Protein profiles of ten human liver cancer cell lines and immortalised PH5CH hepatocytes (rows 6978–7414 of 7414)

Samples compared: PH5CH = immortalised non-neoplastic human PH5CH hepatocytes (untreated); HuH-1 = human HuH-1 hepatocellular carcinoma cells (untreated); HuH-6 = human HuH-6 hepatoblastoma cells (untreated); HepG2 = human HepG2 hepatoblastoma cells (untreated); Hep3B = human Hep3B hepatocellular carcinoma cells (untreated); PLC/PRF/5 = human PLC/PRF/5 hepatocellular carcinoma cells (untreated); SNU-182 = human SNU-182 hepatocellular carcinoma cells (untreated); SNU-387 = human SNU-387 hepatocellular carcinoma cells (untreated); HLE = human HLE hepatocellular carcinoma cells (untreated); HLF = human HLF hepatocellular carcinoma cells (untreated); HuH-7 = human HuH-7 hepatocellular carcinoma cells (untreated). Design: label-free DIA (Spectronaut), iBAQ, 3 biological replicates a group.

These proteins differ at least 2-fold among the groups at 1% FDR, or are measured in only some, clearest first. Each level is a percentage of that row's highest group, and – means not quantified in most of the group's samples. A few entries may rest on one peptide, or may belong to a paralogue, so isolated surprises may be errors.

gene	PH5CH	HuH-1	HuH-6	HepG2	Hep3B	PLC/PRF/5	SNU-182	SNU-387	HLE	HLF	HuH-7
MTRES1	29	77	40	43	83	–	49	81	–	43	100
DDX19A	63	71	47	100	62	78	81	52	56	87	79
BLOC1S5	77	46	31	49	100	59	48	84	76	43	46
SLC35C1	–	71	40	55	94	100	50	90	–	–	39
DOLPP1	39	50	100	37	57	44	26	22	32	22	37
RNGTT	65	93	62	85	78	58	50	55	88	83	100
GMEB2	99	67	64	50	37	33	66	100	98	67	64
RNF220	100	82	58	89	58	37	65	90	76	73	46
CHCHD1	62	75	72	100	42	84	79	56	64	58	50
TPD52L2	86	92	72	99	58	60	100	81	51	41	49
CPSF4	48	68	84	95	90	74	59	47	53	79	100
ELAC1	62	30	100	68	71	55	92	48	65	50	67
PDE12	41	100	68	63	70	61	57	39	73	44	78
SP2	95	64	59	58	29	37	–	100	49	28	28
SMG5	91	100	70	68	80	72	37	34	68	67	70
TMEM179B	58	38	49	35	48	61	98	100	87	50	57
SLC25A11	61	100	64	77	58	57	53	49	41	56	69
HDAC2	78	71	81	74	96	66	70	41	73	88	100
ZMAT2	89	87	38	98	63	48	100	67	93	87	82
STARD3	50	27	82	100	26	43	57	29	48	61	38
FASTKD2	50	61	59	100	39	42	62	48	35	46	30
TMEM258	39	40	64	71	73	78	60	84	49	40	100
FCHSD2	35	59	73	100	–	64	37	69	63	66	52
TMEM14C	57	58	43	59	64	100	57	49	36	42	27
TIPIN	77	46	100	48	72	41	39	34	64	66	56
PALS1	100	63	90	46	55	62	97	55	71	91	56
HIGD2A	48	86	66	100	67	89	61	27	77	58	58
MYCBP2	83	38	62	57	53	65	65	96	60	43	100
SOCS6	–	–	42	26	–	33	40	–	100	95	–
RBMX2	87	76	85	52	61	60	33	80	100	98	72
SCNM1	66	100	55	36	100	39	–	–	37	74	44
DNLZ	32	76	45	24	43	27	35	40	58	28	100
MLST8	48	84	53	82	87	84	100	54	92	92	66
ATG101	58	68	100	46	71	67	50	30	77	72	64
CDC37L1	57	25	51	60	68	46	82	79	42	41	100
FAM174A	–	–	–	63	32	64	100	78	–	–	–
NSD1	100	52	–	–	–	25	71	33	90	92	48
MMTAG2	74	64	57	59	100	62	62	29	39	70	50
POLR2J	74	28	37	29	75	34	52	68	89	34	100
VAPB	94	61	82	51	58	56	100	88	69	50	57
TFPT	100	88	51	70	62	40	67	33	32	71	50
RSBN1	80	40	70	77	57	55	62	100	75	55	91
JMJD1C	45	100	55	59	51	37	29	23	51	28	35
DNAJC5	30	48	78	81	27	43	66	100	33	22	43
ATP5ME	40	72	60	100	58	62	56	53	65	52	86
TIMM29	83	87	66	81	100	65	71	55	59	46	67
ERICH1	65	70	43	100	–	–	24	70	100	97	–
RWDD2B	34	96	96	83	59	63	100	–	48	100	–
MT-CO3	72	39	56	100	52	77	64	85	43	48	60
POLD1	70	81	73	56	50	78	49	89	100	96	56
SOWAHC	38	89	49	100	80	63	73	42	50	54	59
TBL1X	54	56	73	49	62	49	51	61	61	62	100
SHKBP1	35	61	45	43	52	100	56	59	84	88	59
UROD	49	100	92	90	51	78	76	67	49	60	82
FCHO2	33	62	41	39	34	47	30	64	100	70	52
MPV17	–	37	46	53	–	100	–	50	57	50	27
KTI12	80	100	95	67	66	61	61	30	73	80	62
ACTG1	27	38	56	63	37	78	100	26	43	38	57
FLOT2	50	64	63	53	71	44	37	100	32	37	82
RPL38	71	85	93	100	67	97	95	46	68	80	81
MRPL23	70	71	79	100	67	55	64	59	65	46	65
SPEN	79	64	94	55	52	59	44	100	63	68	81
LIMK1	49	51	30	23	40	23	89	100	50	74	34
BNIP1	71	47	60	42	46	52	70	89	100	69	88
UPF2	60	78	80	39	53	72	42	51	100	80	53
CNNM3	78	56	65	100	91	73	54	98	35	54	64
EMC6	51	61	57	22	33	32	58	74	100	69	48
HDGFL2	51	70	55	61	93	62	51	52	43	55	100
SMIM26	–	–	100	90	–	45	56	92	44	63	52
ATXN2L	75	56	74	78	80	71	41	58	100	72	78
ARL6IP1	57	23	29	36	66	61	100	63	72	57	73
PTP4A2	46	48	100	33	37	61	72	73	89	72	59
CNPY2	37	100	56	42	54	52	38	65	65	29	65
FANCA	100	75	50	66	45	54	29	38	88	89	85
TUBE1	26	60	28	63	59	60	74	56	65	50	100
AADAT	–	70	30	100	75	–	–	–	–	70	92
ABCA1	–	74	77	100	38	–	–	–	–	39	98
RPS7	62	100	83	92	57	90	91	43	70	83	81
ERH	100	54	39	49	76	26	69	91	84	37	82
HNRNPCL1	58	100	73	76	83	67	85	38	66	64	93
FAM89A	96	–	25	–	92	55	100	–	–	45	88
MRPS21	73	74	68	100	43	67	92	73	71	50	53
CCNYL1	34	39	34	73	39	34	69	75	70	100	29
ELMO1	67	73	39	100	49	59	54	67	85	63	72
MYD88	65	100	84	83	75	55	–	88	61	46	90
MORC3	100	41	79	62	57	73	75	82	53	84	55
VPS37A	71	66	51	66	54	77	38	85	99	89	100
TUBGCP2	67	71	56	48	49	57	64	100	48	62	50
KIFC3	90	51	28	37	42	79	37	23	48	48	100
GPBP1L1	47	23	–	60	100	–	–	61	32	56	50
MOB2	63	53	71	60	80	56	60	100	65	54	44
MRPL18	54	68	62	100	54	49	52	61	68	53	50
MED4	100	44	55	49	59	34	61	57	61	47	78
TBC1D7	64	37	70	33	100	32	52	51	40	32	76
CREB1	100	47	49	58	79	41	57	73	61	53	58
ANP32A	56	82	61	72	100	76	73	57	53	47	75
MSANTD7	100	–	72	38	24	–	–	61	28	29	56
ABRAXAS2	60	39	29	30	37	45	49	100	76	44	35
TSTD2	23	93	86	85	53	–	32	100	84	78	64
RIT1	–	100	46	56	24	60	27	–	–	43	46
UBE4B	66	66	66	44	52	89	87	68	79	100	85
SCAP	33	93	91	99	48	44	100	–	44	34	94
PHF14	42	44	47	57	62	59	100	24	24	31	31
DNAJB14	81	57	50	70	47	100	81	64	73	76	82
PIAS2	71	38	53	51	67	36	51	39	54	36	100
STAMBPL1	43	–	100	74	28	–	52	37	48	75	–
PRG4	43	–	–	29	52	–	38	100	45	–	35
XRCC4	50	32	65	50	47	59	50	100	80	52	53
ISG20L2	41	92	97	43	45	100	49	29	63	52	43
FAM110D	–	38	39	24	65	40	100	–	70	18	54
ZBTB8OS	28	79	76	50	100	76	29	86	62	52	68
HSPA12B	–	–	50	35	24	100	–	–	45	54	42
USP19	65	77	68	69	70	56	56	67	62	30	100
CAMKK2	54	44	52	98	61	25	93	44	72	100	30
WWC3	32	–	44	–	39	55	43	100	–	–	–
PIKFYVE	72	37	44	85	49	100	97	83	49	70	94
GOLGA1	59	60	40	63	45	100	63	81	87	61	87
NUP37	66	60	100	59	80	62	63	50	93	78	50
KCTD7	41	54	100	38	60	78	78	33	32	57	49
PDS5B	73	43	100	48	48	28	50	47	32	31	55
BLOC1S4	53	66	42	63	100	79	40	47	57	42	36
CASC3	100	57	57	81	48	36	61	37	70	85	90
RILPL1	63	–	45	60	39	63	65	100	37	42	49
TRAPPC1	31	56	78	99	76	100	84	36	31	49	26
FAM76B	75	48	44	48	62	58	53	67	100	86	58
SCLT1	56	–	–	–	42	35	38	–	100	80	63
ZNF143	100	70	84	63	58	42	44	55	72	76	73
MSTN	–	–	–	27	–	–	–	–	–	–	100
DNAI4	47	37	53	100	92	47	54	–	–	42	34
RPL14	74	94	96	90	80	100	89	49	90	99	75
CCDC25	55	57	91	60	59	100	50	24	96	75	92
CERT1	25	37	62	34	24	36	50	50	100	57	45
SRRM2	100	81	51	61	74	51	53	61	61	49	74
GTF2H3	66	58	82	82	97	58	49	42	69	100	54
FAT4	100	–	–	–	29	–	68	59	52	49	65
GABPB1	58	63	100	66	43	47	44	–	41	35	49
ERCC2	78	61	66	100	78	63	80	63	64	78	47
PAFAH1B2	39	64	40	76	62	79	100	53	72	66	59
GNPTAB	100	33	47	45	52	97	25	73	57	37	65
UQCC5	–	86	–	65	100	78	–	31	52	52	70
LRRFIP2	49	75	52	50	52	53	69	100	71	60	86
MRPL55	62	86	72	100	59	68	60	36	61	58	67
NUP153	89	57	40	48	100	37	39	68	67	57	51
NAA25	70	69	61	67	66	100	74	46	56	76	75
MED12	100	98	35	57	73	72	75	54	81	89	65
ASXL2	82	79	68	91	25	72	53	50	100	74	70
MLLT1	46	41	45	38	100	32	77	53	38	60	37
DIS3L2	69	48	71	100	57	72	92	64	49	78	48
ORC6	100	76	82	63	44	44	63	56	95	70	68
SPNS1	62	46	100	65	44	62	47	58	69	66	50
RNF187	95	39	32	–	47	40	–	67	91	100	26
SLC25A38	–	–	100	–	–	–	25	–	–	–	38
ARF3	50	60	68	60	48	100	74	72	31	62	58
SECISBP2	36	40	100	41	45	36	43	63	33	43	58
TNPO2	100	39	55	83	89	39	90	74	43	57	72
TRAPPC12	52	91	59	61	46	58	82	84	97	100	53
MRPS30	42	76	64	100	44	54	59	43	62	51	56
SP8	–	75	87	–	77	–	28	–	–	–	100
CASP7	52	59	30	74	50	39	34	100	45	38	54
TRRAP	68	100	76	81	67	77	61	43	60	74	100
PGP	44	100	44	35	64	83	51	54	85	93	75
RPL35	81	78	96	89	76	100	85	46	68	86	81
PLXNA1	50	53	100	62	69	58	82	60	32	52	66
F2R	–	–	–	–	–	–	–	100	–	41	–
MLLT11	100	–	–	–	–	28	59	–	52	61	51
EPHA1	–	–	100	–	26	–	–	–	–	–	–
STEEP1	100	80	46	70	65	37	86	48	62	61	42
ADO	100	49	51	69	60	41	90	47	77	69	62
GPATCH8	88	51	59	100	78	59	53	68	49	65	65
DYNLL1	62	85	97	81	52	82	100	46	94	87	64
LENG8	72	95	55	100	81	65	63	45	90	85	83
PDCL	84	66	62	52	78	100	59	67	57	53	48
COMMD2	75	43	54	66	95	100	81	89	83	98	76
TBCA	44	40	51	34	41	39	92	68	100	47	59
CUL4A	59	50	98	65	100	93	54	89	39	54	64
MED30	91	51	100	59	74	51	43	28	97	67	86
CEP20	88	–	32	34	32	29	–	–	100	71	28
GNL1	55	34	48	41	48	54	56	100	47	37	40
LYPLA1	73	80	61	72	58	71	100	58	64	38	54
ACTA2	49	40	58	43	61	42	100	63	44	53	50
MAN1A2	31	44	86	78	37	98	100	61	38	63	50
THOC5	45	100	65	68	66	56	60	48	63	76	59
PCBP3	69	61	56	35	77	41	83	73	100	74	47
G6PC3	–	–	44	33	38	60	100	–	79	51	32
FHIT	–	–	30	100	–	41	31	–	–	–	–
ZNG1B	54	44	55	28	57	37	51	–	61	57	100
TRADD	54	56	29	70	52	66	63	100	48	77	31
ZFP2	59	61	59	94	100	56	85	–	72	50	29
CIAPIN1	41	46	40	41	32	41	54	38	100	45	33
GSPT2	39	53	79	76	64	100	72	49	63	78	54
CCDC82	–	98	45	100	–	33	–	–	90	91	–
TUBA1C	54	74	75	53	49	55	100	32	79	68	50
NRF1	73	47	51	52	46	41	48	100	56	42	54
TRIP12	100	63	50	67	85	51	57	68	45	84	42
GSKIP	89	66	26	36	65	57	100	70	67	50	56
GNPTG	81	45	39	73	76	100	49	90	58	44	66
SNF8	64	74	50	46	29	86	92	58	59	70	100
RBM10	86	89	69	53	76	65	47	58	100	99	94
PRR15	–	58	100	37	–	–	38	–	–	–	29
GET1	59	46	39	48	31	100	88	34	69	68	43
MRPS11	59	90	87	100	48	65	82	34	43	36	37
POLG2	58	65	46	100	56	68	66	–	53	59	–
TTC17	59	40	100	95	53	99	37	45	59	50	97
HARS2	64	79	53	27	71	100	90	40	72	83	71
PFDN6	48	93	61	55	52	86	65	64	92	100	69
MED6	56	64	83	87	48	53	100	40	48	46	92
MEAF6	100	70	66	59	63	38	57	61	53	56	60
MFAP1	54	37	37	40	100	33	42	38	68	39	42
MT-ATP6	51	84	47	100	45	47	51	84	43	46	48
LAMTOR4	51	48	46	34	33	57	41	100	55	52	45
VMA12	62	40	72	40	33	90	83	50	100	53	37
CBX6	57	–	–	70	–	–	–	–	–	100	–
SIAH2	36	40	100	79	45	29	41	67	37	35	38
DGKD	94	–	60	–	–	27	100	–	96	50	56
COLEC12	28	–	100	–	–	–	90	–	–	–	38
BRD8	54	59	49	34	30	48	40	100	90	62	29
CAPN15	68	–	39	100	30	–	–	49	81	76	66
VWA5B2	50	70	41	54	53	98	38	57	70	61	100
CEP44	42	53	53	51	34	57	29	43	82	100	49
LRIG1	33	–	–	–	–	–	–	100	–	–	–
UBIAD1	61	100	63	76	59	88	58	93	53	49	57
FHIP1B	43	92	96	69	99	79	98	49	94	100	84
TATDN2	–	64	91	43	52	–	76	91	80	32	100
CCNT1	100	70	49	50	59	47	83	61	67	60	46
RBM15B	83	100	67	59	82	62	85	37	76	56	58
INTS4	76	56	71	100	82	63	48	84	95	95	65
GTF2H4	56	46	56	66	100	59	52	50	59	65	49
MZT2B	100	54	48	58	47	57	64	79	43	54	54
ZNF581	100	100	82	95	41	73	92	–	98	98	59
SH3D19	52	51	42	45	80	47	44	50	100	71	55
TRIM32	63	54	63	41	46	41	67	100	66	54	44
ZBTB21	100	72	64	43	65	47	48	81	58	62	50
NPW	–	–	–	–	100	–	–	–	–	–	45
MIER1	75	56	70	59	47	75	43	32	90	100	84
HSPA9	60	84	55	84	48	87	41	52	100	51	63
TENT2	–	–	–	–	–	–	–	100	–	31	–
YEATS2	85	62	78	74	77	46	71	93	77	69	100
DHRS4L1	–	–	100	–	–	36	–	91	–	–	–
PDRG1	82	100	51	31	44	51	55	75	73	40	47
LRRK1	74	54	77	58	100	77	63	83	77	68	40
DDX39B	56	67	62	100	79	70	67	46	55	66	70
RNASEH2C	49	33	36	59	29	36	49	100	64	43	74
LSM6	100	48	72	81	79	72	77	88	80	88	83
CDIP1	–	–	100	29	–	–	–	–	–	–	–
BRAP	81	74	100	46	67	84	43	49	76	83	71
TNRC6B	86	58	72	68	88	81	61	42	67	100	65
DLC1	92	43	76	91	68	30	39	77	98	56	100
TIMM13	53	87	62	100	63	85	37	46	66	56	36
COX5B	74	86	60	85	61	71	88	100	50	35	70
PPP2CA	59	45	50	48	48	69	63	46	100	70	37
SCAF8	59	57	82	80	75	80	100	43	44	76	88
ZMIZ2	94	93	100	80	92	48	72	81	90	85	71
FBXO7	63	92	84	81	60	40	51	60	78	100	55
VIRMA	66	100	72	70	62	94	59	42	56	72	66
STX6	81	42	34	49	53	75	100	59	39	50	39
SH3BP2	38	–	–	42	–	–	–	100	–	–	–
CDAN1	77	100	53	62	45	72	58	74	39	38	45
MAP3K7	61	39	53	50	93	59	97	94	91	92	100
PCDHGB4	56	34	–	61	49	–	44	100	–	–	–
SNX1	58	74	50	70	68	45	53	100	60	45	54
LIN54	59	45	39	68	64	61	52	66	80	100	90
TAF5	43	100	65	73	55	55	41	49	53	52	64
MBIP	85	64	42	78	74	41	84	100	92	50	88
TMEM126B	41	43	87	100	85	37	51	35	73	42	56
PIP4K2B	71	64	49	100	61	68	73	81	72	63	64
NAP1L5	–	–	–	–	46	–	43	64	100	34	–
LAPTM4B	72	–	–	–	33	–	–	–	–	–	100
TRMT112	74	60	65	44	77	62	58	48	100	67	52
ALG12	34	55	66	74	39	71	100	34	56	43	75
NOTCH1	64	–	35	–	–	–	100	–	–	–	–
WDR83	60	75	55	52	76	59	53	34	100	84	58
LTBP2	48	–	–	–	–	–	–	100	–	–	–
PDE4DIP	65	58	52	43	54	55	100	62	76	64	68
GFOD2	82	100	33	76	49	–	62	69	90	76	90
FMO1	–	31	100	–	31	14	–	–	–	–	–
RNF7	70	64	67	100	56	90	98	80	98	76	36
AHCYL1	40	100	77	41	40	81	36	91	90	99	91
TRAF2	69	55	100	46	63	62	38	32	58	49	63
MAN1B1	32	48	100	72	49	89	59	69	50	58	99
ATP6V1F	100	31	50	43	67	55	88	76	68	45	95
SEC22A	53	41	76	50	43	100	48	71	67	74	40
EIF2AK1	100	–	–	50	69	–	41	55	39	49	31
SAP30L	–	61	48	34	46	53	72	100	–	–	–
AAMP	100	66	62	87	80	55	51	51	45	73	76
TAF9	56	82	47	56	56	47	45	51	100	77	56
BLTP2	40	71	35	64	66	73	82	73	100	95	31
MYCBP	98	90	88	52	73	80	81	44	57	77	100
UBR1	65	81	38	70	55	100	77	38	53	72	57
ING5	61	75	100	64	66	45	34	57	42	42	64
NRBF2	69	100	94	89	56	79	97	89	54	45	63
NKRF	55	100	79	82	52	87	83	44	53	55	69
FHDC1	40	–	–	–	–	–	100	–	–	–	–
KCTD5	100	47	50	36	60	71	57	38	55	62	44
LEO1	80	64	61	67	100	73	58	42	55	84	75
ANKRD39	96	47	43	59	33	51	88	60	100	63	44
PRKDC	54	59	42	54	71	57	100	33	42	45	62
VCPKMT	66	91	77	42	55	54	75	73	50	40	100
PLPP2	39	100	–	–	–	67	–	–	–	–	–
ZFP36L2	79	54	84	64	69	67	55	34	73	74	100
TAF8	100	95	59	51	74	52	46	54	86	72	62
IGFBP5	–	–	–	–	–	–	100	38	–	–	–
PIAS1	37	89	60	54	59	100	35	40	44	47	37
ZMYM4	87	47	100	64	77	54	90	60	79	87	89
WDR81	70	100	58	91	87	56	50	57	39	61	84
BIRC2	63	42	74	39	78	66	49	100	76	71	84
EBI3	–	–	–	–	–	39	–	–	–	100	–
PFN1	72	95	57	52	95	72	44	89	49	100	79
ARHGEF39	–	51	59	–	49	100	–	–	55	46	77
ZFP91	100	66	36	42	78	87	64	82	87	55	48
CYP3A7	–	–	–	34	62	–	–	–	–	–	100
MICOS10	55	43	74	69	80	100	61	96	72	79	60
TUSC1	33	–	–	–	–	–	100	–	42	41	–
TLK1	73	100	83	98	77	57	77	62	33	33	81
NOP10	71	100	69	94	84	68	57	43	68	62	58
ORC5	68	77	76	66	79	100	65	47	81	88	86
TRIP4	48	72	100	85	77	70	51	62	61	68	90
CORO2B	35	–	–	–	–	–	99	–	100	–	–
RESF1	–	–	100	–	–	–	–	–	–	39	–
SERBP1	90	85	100	80	64	84	56	43	64	88	75
TAF6L	59	97	73	66	72	72	61	40	74	100	59
ABCA6	53	100	66	70	56	61	62	48	82	94	53
AP2S1	65	65	52	58	51	69	100	77	42	69	54
COMMD4	52	43	79	51	55	100	41	36	50	87	45
FCF1	53	59	49	100	46	72	63	45	85	83	53
CSNK1G3	59	80	34	59	40	100	47	62	77	83	71
EPSTI1	35	–	100	–	–	–	36	61	–	–	–
C18orf21	83	85	100	65	54	89	83	46	71	67	45
SAP30BP	57	38	52	57	62	49	44	47	100	57	50
ZNF668	46	42	43	38	47	82	100	63	60	52	42
FBXO46	44	–	–	–	100	–	–	–	–	–	–
PLEKHF2	100	87	78	65	99	70	70	79	57	35	75
THBS2	68	–	–	–	78	85	100	67	43	86	–
RBM27	71	80	64	61	66	44	57	59	100	65	50
RBP5	–	–	71	100	45	–	–	–	–	–	58
NUDT22	100	81	99	–	81	62	40	–	98	65	–
ITSN1	57	56	96	48	55	100	53	84	48	91	71
PI4KAP2	–	–	99	–	–	90	41	–	–	–	100
GNAZ	–	–	–	100	–	–	–	–	–	–	42
POLR1D	82	45	45	59	62	43	40	59	100	60	40
RIPK4	54	53	77	50	68	60	79	100	78	60	55
PRSS48	–	39	47	81	–	100	–	–	–	38	70
VPS8	52	76	72	100	56	62	97	91	67	60	50
LRRC42	64	45	90	46	55	76	45	66	82	100	62
ZCCHC10	88	46	72	100	77	74	70	77	82	83	63
NSMAF	55	39	100	54	–	44	70	82	53	51	56
FBXL4	–	42	41	60	–	52	–	100	54	41	–
MPHOSPH8	85	48	56	40	78	68	74	42	100	72	70
EAF1	70	57	56	51	100	37	72	48	53	36	96
PKNOX1	100	50	84	55	62	60	90	38	59	76	44
UBL5	100	63	52	68	65	42	83	86	70	66	57
SBF2	–	–	–	–	–	–	–	48	100	42	–
KMT2E	40	40	50	100	56	79	40	44	43	52	83
DMAC2	44	91	64	65	100	68	98	49	56	56	79
SENP3	72	100	78	58	57	72	45	39	46	81	51
PAQR8	–	–	–	–	100	43	–	–	–	–	–
TRAF6	69	62	60	52	100	49	100	59	41	69	37
TMEM254	–	95	63	95	79	87	100	–	47	64	43
MT-ND4	66	50	47	54	64	46	78	100	74	51	57
SP4	100	41	42	52	97	44	76	85	61	51	84
PDCD2	65	100	48	60	54	55	55	48	68	100	70
SNAPIN	98	42	46	55	97	92	70	48	100	82	50
DYNLRB1	86	48	44	41	62	47	69	100	83	52	73
DPYSL5	77	50	49	64	45	52	55	100	70	94	100
APOL1	–	–	–	100	–	–	–	–	–	44	–
MRPL53	47	84	57	86	57	66	51	49	100	64	46
RBBP8	100	78	73	54	100	41	88	86	75	53	57
RAB9B	–	–	100	–	–	–	37	–	–	–	–
BRD7	71	60	70	77	55	47	76	42	100	80	71
NELFCD	93	84	73	97	100	72	59	48	72	76	99
ZMYND19	–	43	100	–	–	63	–	–	46	60	73
MARCHF6	86	78	–	–	74	50	77	100	57	62	47
NDUFA5	74	76	46	100	97	70	50	96	91	48	74
GEMIN7	42	54	100	84	68	80	53	39	94	67	66
NME1	51	73	59	89	56	69	51	42	49	74	100
COX7C	83	100	73	82	41	100	54	46	54	45	58
AHDC1	88	–	95	46	78	–	55	100	50	92	86
TIMM10B	66	60	90	96	82	54	82	–	50	53	100
CLTCL1	–	–	100	–	41	64	–	–	–	–	51
BLOC1S1	74	59	64	58	86	100	50	65	75	73	52
CENPE	100	70	82	43	72	72	95	42	70	77	68
PRMT7	49	–	100	86	45	64	72	–	51	83	61
NVL	99	84	92	58	98	58	61	47	41	70	100
LANCL2	66	68	56	60	100	88	57	65	48	84	46
AGGF1	67	100	69	63	50	48	76	85	87	96	73
FAM193A	92	51	63	46	100	67	67	89	88	88	88
BBS4	–	–	–	–	–	54	53	39	100	–	–
BCL7A	79	51	64	50	100	–	51	–	–	–	79
TOPAZ1	43	81	84	61	76	90	–	100	55	89	54
ZNF320	–	100	54	–	47	–	–	–	52	54	42
PTK2	72	76	54	52	63	48	68	61	100	65	73
MAGI3	70	60	59	58	100	48	65	60	44	53	73
DYNC2I1	–	–	–	–	–	47	100	–	–	–	–
MAN2C1	84	93	60	91	47	100	97	88	60	70	89
RETREG1	–	–	100	–	–	–	42	–	–	–	–
CFB	–	–	–	100	–	–	–	50	–	–	–
SSX2	–	100	–	–	–	56	–	–	–	50	–
SRSF3	90	83	81	93	93	71	88	49	83	78	100
AKT2	59	83	47	50	82	69	80	70	84	100	72
LIMS1	44	75	74	61	57	66	96	96	70	100	55
IFT57	–	63	55	53	66	70	49	–	79	69	100
LAMA3	–	–	–	–	–	–	–	–	100	48	–
MTRR	51	99	100	56	45	69	51	47	53	84	58
MED25	100	55	48	65	59	57	60	62	100	77	78
NDUFAB1	69	83	65	100	92	63	57	78	72	47	50
ANAPC2	50	78	90	95	73	100	71	54	54	66	77
DSN1	100	69	47	70	64	67	59	74	63	99	48
TMC6	–	–	–	79	100	47	–	–	–	–	70
WDR19	–	–	55	100	74	48	–	79	82	87	64
CLASP2	50	73	72	57	61	90	86	100	55	48	86
DNAL1	87	–	–	–	–	47	–	–	100	72	–
INTS1	75	83	76	100	72	77	47	55	82	94	71
TOP1MT	61	84	74	87	78	65	58	47	80	94	100
EEF1AKMT1	–	–	49	50	100	51	–	–	81	97	–
SNRPD1	67	95	73	95	78	75	73	48	87	100	78
CHIC2	75	–	–	–	61	–	–	–	46	68	100
TOX3	74	100	48	62	82	65	69	75	73	62	79
MPHOSPH6	79	89	60	68	84	47	98	54	74	55	100
POLR2H	80	84	77	53	88	100	47	67	53	55	72
PLEKHM1	76	63	66	52	56	52	47	90	100	100	–
BPHL	49	58	55	100	73	65	68	50	54	48	60
ANO8	–	–	–	–	49	–	100	–	–	–	–
RBP2	–	–	100	–	–	–	–	–	–	–	72
HYI	40	57	39	–	51	42	29	53	42	23	100
SNRPE	67	81	73	94	100	74	71	50	83	92	88
MGP	–	–	–	–	–	–	100	61	–	–	–
DSCR9	–	–	100	–	–	–	85	86	–	–	78
S100A3	–	–	–	–	–	–	–	100	–	–	–
CA4	–	–	100	–	–	–	–	–	–	–	–
CYP4X1	–	–	100	–	–	–	–	–	–	–	–
ERVH48-1	–	–	100	–	–	–	–	–	–	–	–
AP1M2	–	–	100	–	–	–	–	–	–	–	–
SULT1B1	–	100	–	–	–	–	–	–	–	–	–
CST4	–	–	100	–	–	–	–	–	–	–	–
CYP2W1	–	–	–	100	–	–	–	–	–	–	–
PKP1	–	–	–	–	–	–	–	100	–	–	–
UGT1A10	–	–	–	–	–	–	–	100	–	–	–
SLC14A1	–	–	–	–	–	–	–	100	–	–	–